**Culture-supernatant proteins of the red microalga Galdieria sulphuraria grown on glucose, maltose or starch hydrolysate (rows 1–170 of 341)**

Galdieria sulphuraria is an acid- and heat-tolerant red microalga that can grow heterotrophically on a wide range of sugars. Cultures of strain SAG 108.79 were given glucose, maltose or a starch-derived hydrolysate as carbon source. Culture supernatant was collected in exponential phase, at day 3 for glucose and at day 4 for the other two carbon sources, and its proteins were profiled. Starch hydrolysate is a mixture of glucose and short alpha-1,4-linked glucose chains released from starch.

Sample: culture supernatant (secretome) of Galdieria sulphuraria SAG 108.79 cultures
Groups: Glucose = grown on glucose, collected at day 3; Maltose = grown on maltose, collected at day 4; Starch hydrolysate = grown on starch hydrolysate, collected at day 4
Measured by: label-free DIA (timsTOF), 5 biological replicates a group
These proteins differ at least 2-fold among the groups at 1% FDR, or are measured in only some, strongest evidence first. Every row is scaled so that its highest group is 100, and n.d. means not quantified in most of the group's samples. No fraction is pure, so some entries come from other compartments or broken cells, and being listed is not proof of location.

Gasu_56160 (Acid phosphatase): Glucose = 100, Maltose = 16, Starch hydrolysate = 1; Gasu_43490 (Purple acid phosphatase): Glucose = 100, Maltose = 3, Starch hydrolysate = 1; Gasu_04500 (Tyrosine aminotransferase): Glucose = 100, Maltose = <1, Starch hydrolysate = 1; Gasu_06690 (Acid phosphatase): Glucose = 100, Maltose = 7, Starch hydrolysate = 3; Gasu_23540 (MFS transporter, PHS family, inorganic phosphate transporter): Glucose = 100, Maltose = 7, Starch hydrolysate = 4; Gasu_54390 (Acid phosphatase): Glucose = 100, Maltose = 13, Starch hydrolysate = 5; Gasu_29970 (Purple acid phosphatase): Glucose = 100, Maltose = 15, Starch hydrolysate = 5; Gasu_42600 (MFS transporter, SP family, sugar:H+ symporter): Glucose = 6, Maltose = 57, Starch hydrolysate = 100; Gasu_32580 (MFS transporter, SP family, sugar:H+ symporter): Glucose = 6, Maltose = 100, Starch hydrolysate = 100; Gasu_34840 (Formamidase): Glucose = 10, Maltose = 63, Starch hydrolysate = 100.
SPT1 (Sugar/H+ symporter): Glucose = 8, Maltose = 74, Starch hydrolysate = 100; Gasu_60980 (Formate dehydrogenase): Glucose = 12, Maltose = 52, Starch hydrolysate = 100; Gasu_11400 (Glutathione-independent formaldehyde dehydrogenase): Glucose = 18, Maltose = 71, Starch hydrolysate = 100; Gasu_15600 (Actin): Glucose = 100, Maltose = 39, Starch hydrolysate = 10; Gasu_06950 (30S ribosomal protein S5, chloroplastic): Glucose = 100, Maltose = 6, Starch hydrolysate = 9; Gasu_42430 (Cyclase family protein): Glucose = 21, Maltose = 86, Starch hydrolysate = 100; Gasu_12360 (Tubulin binding protein): Glucose = 100, Maltose = n.d., Starch hydrolysate = 6; Gasu_54440 (Beta-Ig-H3/fasciclin): Glucose = 100, Maltose = 71, Starch hydrolysate = 10; Gasu_46670 (Acid phosphatase): Glucose = 100, Maltose = 29, Starch hydrolysate = 9; Gasu_27270 (Electron carrier/ oxidoreductase): Glucose = 17, Maltose = 100, Starch hydrolysate = 87.
Gasu_01540 (Uncharacterized protein): Glucose = 13, Maltose = 59, Starch hydrolysate = 100; Gasu_50860 (non-specific serine/threonine protein kinase): Glucose = 100, Maltose = 30, Starch hydrolysate = 13; Gasu_23030 (Histone H1): Glucose = 14, Maltose = 100, Starch hydrolysate = 24; Gasu_25520 (glucan 1,4-alpha-glucosidase): Glucose = 14, Maltose = 68, Starch hydrolysate = 100; Gasu_57830 (MFS transporter, SP family, sugar:H+ symporter): Glucose = 11, Maltose = 52, Starch hydrolysate = 100; Gasu_32870 (methylmalonate-semialdehyde dehydrogenase (CoA acylating)): Glucose = 24, Maltose = 66, Starch hydrolysate = 100; Gasu_02360 (Beta-Ig-H3/fasciclin): Glucose = 100, Maltose = 12, Starch hydrolysate = 7; Gasu_19930 (Uncharacterized protein): Glucose = 100, Maltose = 57, Starch hydrolysate = 17; Gasu_52340 (NmrA-like family domain-containing protein 1): Glucose = 100, Maltose = 27, Starch hydrolysate = 23; Gasu_03170 (Probable glycerol kinase): Glucose = 17, Maltose = 41, Starch hydrolysate = 100.
Gasu_04790 (Alcohol dehydrogenase (Zinc-containing)): Glucose = 19, Maltose = 75, Starch hydrolysate = 100; Gasu_03180 (Glycerol dehydrogenase): Glucose = 22, Maltose = 59, Starch hydrolysate = 100; Gasu_63270 (Arsenate reductase): Glucose = 100, Maltose = 27, Starch hydrolysate = 24; Gasu_35360 (Ribosomal protein L20 family protein): Glucose = 100, Maltose = 49, Starch hydrolysate = 23; Gasu_31400 (MFS transporter, SP family, sugar:H+ symporter): Glucose = 14, Maltose = 53, Starch hydrolysate = 100; Gasu_51580 (60S ribosomal protein L36): Glucose = 100, Maltose = 44, Starch hydrolysate = 21; Gasu_09380 (Aspartyl protease): Glucose = 100, Maltose = 51, Starch hydrolysate = 17; LSM4 (U6 snRNA-associated Sm-like protein LSm4): Glucose = 100, Maltose = 29, Starch hydrolysate = 20; Gasu_47430 (Succinate-semialdehyde dehydrogenase): Glucose = 26, Maltose = 70, Starch hydrolysate = 100; tsf (Elongation factor Ts, chloroplastic): Glucose = 100, Maltose = 11, Starch hydrolysate = 9.
Gasu_25530 (glucan 1,4-alpha-glucosidase): Glucose = 17, Maltose = 85, Starch hydrolysate = 100; Gasu_30180 (NAD dependent epimerase/dehydratase family protein): Glucose = 25, Maltose = 78, Starch hydrolysate = 100; Gasu_17020 (Molecular chaperone DnaJ isoform 1): Glucose = n.d., Maltose = 100, Starch hydrolysate = 20; Gasu_59660 (Histone H2B): Glucose = 24, Maltose = 100, Starch hydrolysate = 53; Gasu_36540 (Histone H2B): Glucose = 25, Maltose = 100, Starch hydrolysate = 55; Gasu_30460 (Glutathione S-transferase 3, mitochondrial): Glucose = 31, Maltose = 100, Starch hydrolysate = 30; Gasu_49310 (Phosphoribosyltransferase): Glucose = 22, Maltose = 89, Starch hydrolysate = 100; Gasu_36070 (Chaperonin GroES): Glucose = 100, Maltose = 68, Starch hydrolysate = 23; Gasu_42440 (Alcohol dehydrogenase (Zinc-containing)): Glucose = 27, Maltose = 77, Starch hydrolysate = 100; Gasu_09280 (D-arabinitol 2-dehydrogenase [ribulose-forming]): Glucose = 25, Maltose = 100, Starch hydrolysate = 52.
Gasu_62010 (Aldehyde dehydrogenase (NAD+)): Glucose = 28, Maltose = 60, Starch hydrolysate = 100; Gasu_10420 (MFS transporter, PHS family, inorganic phosphate transporter): Glucose = 100, Maltose = 32, Starch hydrolysate = 27; Gasu_41590 (Aldo/keto reductase): Glucose = 26, Maltose = 67, Starch hydrolysate = 100; Gasu_01930 (leucine--tRNA ligase): Glucose = 100, Maltose = 20, Starch hydrolysate = 18; Gasu_45570 (alcohol dehydrogenase): Glucose = 31, Maltose = 60, Starch hydrolysate = 100; Gasu_61420 (60S ribosomal protein L18a): Glucose = 29, Maltose = 67, Starch hydrolysate = 100; Gasu_49780 (Nucleic acid binding protein): Glucose = 100, Maltose = 39, Starch hydrolysate = 27; Gasu_24270 (Heat shock factor binding protein 1 isoform 1): Glucose = 28, Maltose = 100, Starch hydrolysate = 34; Gasu_10240 (CUE domain-containing protein): Glucose = 32, Maltose = 100, Starch hydrolysate = 61; Gasu_48890 (BZIP domain-containing protein): Glucose = 25, Maltose = 100, Starch hydrolysate = 53.
Gasu_30580 (Large ribosomal subunit protein mL53): Glucose = 100, Maltose = 65, Starch hydrolysate = 30; Gasu_51600 (Protein phosphatase 2 (Formerly 2A), regulatory subunit B): Glucose = 100, Maltose = 34, Starch hydrolysate = 20; Gasu_37790 (glutamine synthetase): Glucose = 36, Maltose = 64, Starch hydrolysate = 100; Gasu_63250 (Histone H2B): Glucose = 27, Maltose = 100, Starch hydrolysate = 58; Gasu_11960 (Uncharacterized protein): Glucose = 27, Maltose = 100, Starch hydrolysate = 59; Gasu_11980 (protein disulfide-isomerase): Glucose = 44, Maltose = 100, Starch hydrolysate = 26; Gasu_34050 (4-alpha-glucanotransferase): Glucose = 20, Maltose = 25, Starch hydrolysate = 100; Gasu_54520 (Large ribosomal subunit protein uL24c): Glucose = 29, Maltose = 36, Starch hydrolysate = 100; Gasu_23410 (Molecular chaperone DnaJ): Glucose = 28, Maltose = 100, Starch hydrolysate = 28; Gasu_21470 (DUF885 domain-containing protein): Glucose = 100, Maltose = 27, Starch hydrolysate = 25.
Gasu_19250 (Kinesin-like protein): Glucose = 100, Maltose = 23, Starch hydrolysate = 26; Gasu_25510 (Xylitol dehydrogenase): Glucose = 33, Maltose = 67, Starch hydrolysate = 100; Gasu_24010 (60S ribosomal protein L5e): Glucose = 38, Maltose = 36, Starch hydrolysate = 100; Gasu_40810 (GRAM domain-containing protein): Glucose = 34, Maltose = 100, Starch hydrolysate = 62; Gasu_31120 (60S acidic ribosomal protein P2): Glucose = 100, Maltose = 81, Starch hydrolysate = 26; Gasu_34570 (LsmAD domain-containing protein): Glucose = 31, Maltose = 100, Starch hydrolysate = 94; Gasu_36530 (Histone H2A): Glucose = 33, Maltose = 100, Starch hydrolysate = 27; Gasu_47880 (Molecular chaperone HtpG): Glucose = 100, Maltose = 49, Starch hydrolysate = 24; Gasu_57000 (Nuclear cap-binding protein subunit 2): Glucose = 100, Maltose = 28, Starch hydrolysate = 55; Gasu_13470 (40S ribosomal protein S14e): Glucose = 34, Maltose = 100, Starch hydrolysate = 47.
Gasu_09400 (Heme binding protein): Glucose = 48, Maltose = 100, Starch hydrolysate = 33; Gasu_60230 (5' nucleotidase family protein): Glucose = 100, Maltose = 25, Starch hydrolysate = 49; Gasu_02470 (CTP synthase): Glucose = 100, Maltose = 30, Starch hydrolysate = 37; Gasu_47490 (Ubiquinol-cytochrome c reductase subunit 7): Glucose = 37, Maltose = 100, Starch hydrolysate = 32; Gasu_51920 (Sedoheptulose-1,7-bisphosphatase, chloroplastic): Glucose = 100, Maltose = 58, Starch hydrolysate = 35; rps16 (Small ribosomal subunit protein bS16c): Glucose = 49, Maltose = 100, Starch hydrolysate = 23; Gasu_41950 (ABC transporter, iron complex transport, substrate-binding protein): Glucose = 100, Maltose = 59, Starch hydrolysate = 29; Gasu_55280 (Uncharacterized protein): Glucose = 34, Maltose = 49, Starch hydrolysate = 100; Gasu_52410 (Polysaccharide deacetylase): Glucose = 31, Maltose = 87, Starch hydrolysate = 100; Prx03 (Peroxidase): Glucose = 100, Maltose = 84, Starch hydrolysate = 32.
Gasu_25940 (Cell division control protein 42): Glucose = 100, Maltose = 39, Starch hydrolysate = 59; Gasu_44960 (Tyrosinase): Glucose = 45, Maltose = 100, Starch hydrolysate = 28; Gasu_09390 (Aspartyl protease): Glucose = 100, Maltose = 64, Starch hydrolysate = 30; Gasu_23360 (Uncharacterized protein): Glucose = 30, Maltose = 99, Starch hydrolysate = 100; Gasu_42100 (Tubulin alpha chain): Glucose = 34, Maltose = 49, Starch hydrolysate = 100; Gasu_01460 (F6I1.3 protein): Glucose = 38, Maltose = 63, Starch hydrolysate = 100; Gasu_50910 (Uncharacterized protein): Glucose = 30, Maltose = 100, Starch hydrolysate = 42; Gasu_61380 (Fatty acid hydroxylase): Glucose = n.d., Maltose = 100, Starch hydrolysate = 31; Gasu_17870 (60S acidic ribosomal protein P0): Glucose = 39, Maltose = 74, Starch hydrolysate = 100; Gasu_41160 (NADH dehydrogenase (Ubiquinone) 1 alpha subcomplex 6 isoform 1): Glucose = 45, Maltose = 100, Starch hydrolysate = 33.
Prx01 (Peroxidase): Glucose = 100, Maltose = 88, Starch hydrolysate = 29; Gasu_35840 (N-carbamoyl-L-amino-acid hydrolase): Glucose = 100, Maltose = 45, Starch hydrolysate = 35; Gasu_18180 (AP complex subunit beta): Glucose = 100, Maltose = 32, Starch hydrolysate = 34; Gasu_52260 (Nuclear transcription factor Y, gamma): Glucose = 100, Maltose = 21, Starch hydrolysate = 21; Gasu_19430 (Uncharacterized protein): Glucose = 53, Maltose = 100, Starch hydrolysate = 30; Gasu_04600 (monodehydroascorbate reductase (NADH)): Glucose = 100, Maltose = 34, Starch hydrolysate = 56; Gasu_18270 (Nucleic acid binding protein): Glucose = 32, Maltose = 100, Starch hydrolysate = 42; Gasu_08750 (Soluble NSF attachment protein): Glucose = 33, Maltose = 67, Starch hydrolysate = 100; Gasu_12280 (very-long-chain (3R)-3-hydroxyacyl-CoA dehydratase): Glucose = n.d., Maltose = 100, Starch hydrolysate = 34; Gasu_27200 (glutathione transferase): Glucose = 31, Maltose = 76, Starch hydrolysate = 100.
Gasu_37140 (thioredoxin-dependent peroxiredoxin): Glucose = 42, Maltose = 100, Starch hydrolysate = 65; Gasu_28610 (Nucleoid-associated protein): Glucose = 49, Maltose = 100, Starch hydrolysate = 29; Gasu_04290 (Gamma-glutamyltranspeptidase isoform 1): Glucose = 100, Maltose = 71, Starch hydrolysate = 38; Gasu_11790 (Uncharacterized protein): Glucose = 34, Maltose = 100, Starch hydrolysate = 37; Gasu_05340 (Chromatin target of PRMT1 protein C-terminal domain-containing protein): Glucose = 29, Maltose = 100, Starch hydrolysate = 48; Gasu_17700 (Cytochrome b5): Glucose = 41, Maltose = 100, Starch hydrolysate = 41; cp12 (Small chloroplast protein): Glucose = 31, Maltose = 100, Starch hydrolysate = 61; Gasu_36550 (Histone H4): Glucose = 36, Maltose = 100, Starch hydrolysate = 55; Gasu_08490 (sulfate adenylyltransferase): Glucose = 100, Maltose = 37, Starch hydrolysate = 42; Gasu_23250 (Glycine cleavage system H protein): Glucose = 36, Maltose = 100, Starch hydrolysate = 50.
Gasu_34210 (ADP/ATP translocase): Glucose = 100, Maltose = 37, Starch hydrolysate = 61; c501_101305g3.t1 (BAR protein): Glucose = 42, Maltose = 100, Starch hydrolysate = 47; Gasu_37130 (Eukaryotic translation initiation factor 4C): Glucose = 45, Maltose = 78, Starch hydrolysate = 100; Gasu_06640 (Glucoamylase): Glucose = 100, Maltose = 58, Starch hydrolysate = 32; Gasu_01190 (Protein disulfide isomerase): Glucose = 53, Maltose = 100, Starch hydrolysate = 38; Gasu_38670 (cystathionine gamma-lyase): Glucose = 36, Maltose = 49, Starch hydrolysate = 100; Gasu_48300 (aldehyde dehydrogenase (NAD(+))): Glucose = 41, Maltose = 57, Starch hydrolysate = 100; Gasu_15890 (Bromodomain-containing protein 3): Glucose = n.d., Maltose = 100, Starch hydrolysate = 30; Gasu_44060 (Double-stranded DNA-binding family protein): Glucose = 40, Maltose = 100, Starch hydrolysate = 43; Gasu_32620 (Aquaglyceroporin related protein, MIP family): Glucose = n.d., Maltose = 44, Starch hydrolysate = 100.
Gasu_27080 (N-acetyltransferase domain-containing protein): Glucose = 81, Maltose = 100, Starch hydrolysate = 38; Gasu_58690 (Peptidase): Glucose = 86, Maltose = 100, Starch hydrolysate = 34; Gasu_03350 (MFS transporter, PHS family, inorganic phosphate transporter): Glucose = 33, Maltose = 26, Starch hydrolysate = 100; Gasu_41230 (GrpE protein homolog): Glucose = 100, Maltose = 74, Starch hydrolysate = 36; Gasu_20130 (Citrate synthase): Glucose = 39, Maltose = 51, Starch hydrolysate = 100; Gasu_52100 (AP180 N-terminal homology (ANTH) domain-containing protein): Glucose = 36, Maltose = 100, Starch hydrolysate = 69; Gasu_25800 (Serine hydroxymethyltransferase): Glucose = 44, Maltose = 83, Starch hydrolysate = 100; Gasu_15240 (Light-harvesting complex protein): Glucose = 100, Maltose = 64, Starch hydrolysate = 35; Gasu_28640 (Sm protein F): Glucose = 100, Maltose = 79, Starch hydrolysate = 32; Gasu_04860 (NADH dehydrogenase [ubiquinone] 1 beta subcomplex subunit 9): Glucose = 100, Maltose = 67, Starch hydrolysate = 35.
Gasu_34310 (Uncharacterized protein): Glucose = 100, Maltose = 69, Starch hydrolysate = 37; Gasu_24120 (Putative glutathione S-transferase isoform 2): Glucose = 28, Maltose = 45, Starch hydrolysate = 100; Gasu_44710 (ATP-dependent HslUV protease ATP-binding subunit HslU): Glucose = 100, Maltose = 53, Starch hydrolysate = 40; Gasu_17030 (Molecular chaperone DnaK): Glucose = 81, Maltose = 100, Starch hydrolysate = 43; Gasu_65170 (Uncharacterized protein): Glucose = 48, Maltose = 96, Starch hydrolysate = 100; Gasu_25870 (Uncharacterized protein): Glucose = 33, Maltose = 100, Starch hydrolysate = 31; Gasu_39430 (Methyltransferase type 12 domain-containing protein): Glucose = 39, Maltose = 55, Starch hydrolysate = 100; Gasu_08090 (60S ribosomal protein L13A): Glucose = 100, Maltose = 42, Starch hydrolysate = 58; Gasu_13730 (Uncharacterized protein): Glucose = 70, Maltose = 100, Starch hydrolysate = 35; Gasu_41500 (ABC transporter, ATP-binding protein): Glucose = 64, Maltose = 31, Starch hydrolysate = 100.
Gasu_25320 (Large ribosomal subunit protein uL23m): Glucose = 100, Maltose = 40, Starch hydrolysate = 30; Gasu_28750 (RNA recognition motif (RRM)-containing protein): Glucose = 45, Maltose = 100, Starch hydrolysate = 45; Gasu_60580 (Probable ATP-dependent transporter ycf16): Glucose = 83, Maltose = 26, Starch hydrolysate = 100; Gasu_17630 (Actin): Glucose = 38, Maltose = 60, Starch hydrolysate = 100; Gasu_21490 (phosphopyruvate hydratase): Glucose = 44, Maltose = 77, Starch hydrolysate = 100; Gasu_45440 (Bifunctional 6-phosphofructo-2-kinase / fructose-2,6-bisphosphatase): Glucose = 100, Maltose = 37, Starch hydrolysate = 43; Gasu_13380 (Carbamoyl phosphate synthase arginine-specific large chain, chloroplastic): Glucose = 100, Maltose = 47, Starch hydrolysate = 35; Gasu_28080 (Aquaglyceroporin related protein, MIP family): Glucose = n.d., Maltose = 36, Starch hydrolysate = 100; Gasu_31740 (Mitochondrial import inner membrane translocase subunit): Glucose = 100, Maltose = 68, Starch hydrolysate = 44; Gasu_32100 (Ribonucleotide reductase small subunit): Glucose = 29, Maltose = 30, Starch hydrolysate = 100.
Gasu_32490 (Charged multivesicular body protein 5): Glucose = 31, Maltose = 72, Starch hydrolysate = 100; Gasu_59640 (Histone H3): Glucose = 40, Maltose = 100, Starch hydrolysate = 71; Gasu_32470 (Aldo/keto reductase): Glucose = n.d., Maltose = 34, Starch hydrolysate = 100; Gasu_53920 (Oxysterol-binding protein-like protein): Glucose = 100, Maltose = 36, Starch hydrolysate = 45; Gasu_24020 (Ketopantoate reductase C-terminal domain-containing protein): Glucose = 100, Maltose = 59, Starch hydrolysate = 42; Gasu_13800 (Tubulin beta chain): Glucose = 48, Maltose = 84, Starch hydrolysate = 100; Gasu_37110 (60S ribosomal protein L12e): Glucose = 100, Maltose = 89, Starch hydrolysate = 45; Gasu_07710 (MARVEL domain-containing protein): Glucose = 35, Maltose = 100, Starch hydrolysate = 69; Gasu_44010 (Methylmalonyl-CoA epimerase, mitochondrial): Glucose = 100, Maltose = 76, Starch hydrolysate = 39; Gasu_32460 (Aldo/keto reductase): Glucose = 38, Maltose = 49, Starch hydrolysate = 100.

Several acid phosphatases, including purple acid phosphatases, and an inorganic phosphate transporter peak in glucose-grown cultures, which points to a phosphate-scavenging state. In contrast, sugar:H+ symporters, a glucan 1,4-alpha-glucosidase and formate and formaldehyde dehydrogenases are highest in maltose- or hydrolysate-grown cultures. The supernatant also carries intracellular proteins such as actin, histone H1 and chloroplast ribosomal proteins, likely released by cell lysis or debris, and the glucose cultures were harvested a day earlier than the others.